Polar metabolites in lung of sedentary and treadmill-trained adult F344 rats of both sexes over 1 to 8 weeks of training

Six-month-old male and female Fischer 344 rats ran on a treadmill five days a week at about 70% of their maximal oxygen uptake. Training lasted 1, 2, 4 or 8 weeks, and sedentary controls were kept alongside the 8-week group. Whole lung was powdered and profiled for anionic central-carbon metabolites, including sugar phosphates, nucleosides and organic acids, by ion-pair liquid chromatography–mass spectrometry in negative mode.

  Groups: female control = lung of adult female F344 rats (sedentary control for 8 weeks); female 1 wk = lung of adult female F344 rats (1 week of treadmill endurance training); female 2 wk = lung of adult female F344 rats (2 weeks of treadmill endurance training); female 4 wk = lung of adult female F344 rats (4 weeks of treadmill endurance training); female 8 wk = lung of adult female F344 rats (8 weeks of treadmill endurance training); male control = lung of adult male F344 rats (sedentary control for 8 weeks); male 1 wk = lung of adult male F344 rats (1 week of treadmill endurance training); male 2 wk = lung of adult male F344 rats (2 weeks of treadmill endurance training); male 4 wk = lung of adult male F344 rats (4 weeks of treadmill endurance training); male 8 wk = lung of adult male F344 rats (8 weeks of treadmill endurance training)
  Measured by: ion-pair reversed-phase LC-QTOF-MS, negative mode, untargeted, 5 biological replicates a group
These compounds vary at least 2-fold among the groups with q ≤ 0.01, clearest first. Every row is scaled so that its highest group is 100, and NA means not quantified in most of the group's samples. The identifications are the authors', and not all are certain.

| name | female control | female 1 wk | female 2 wk | female 4 wk | female 8 wk | male control | male 1 wk | male 2 wk | male 4 wk | male 8 wk |
| --- | --- | --- | --- | --- | --- | --- | --- | --- | --- | --- |
| Inosine | 30 | 35 | 100 | 31 | 51 | 48 | 46 | 43 | 30 | 27 |
| Hexose phosphate | 82 | 45 | 59 | 59 | 100 | 96 | 54 | 51 | 79 | 71 |
| 2-Oxoglutaric acid | 80 | 74 | 100 | 66 | 82 | 68 | 63 | 64 | 54 | 45 |
| Phosphoserine | 85 | 66 | 100 | 55 | 63 | 56 | 41 | 48 | 49 | 47 |
| Sedoheptulose 7-phosphate | 75 | 50 | 41 | 50 | 100 | 92 | 86 | 60 | 86 | 91 |

Five of the 77 measured metabolites pass a strict test for variation across groups. Inosine stands out, peaking in females after 2 weeks of training at roughly two to three times its level in most other groups. Inosine and the sugar phosphates are sensitive to the interval between death and freezing, and the 1-, 2- and 4-week groups were collected at different times from the sedentary controls, so single-group peaks may reflect collection batch as much as training.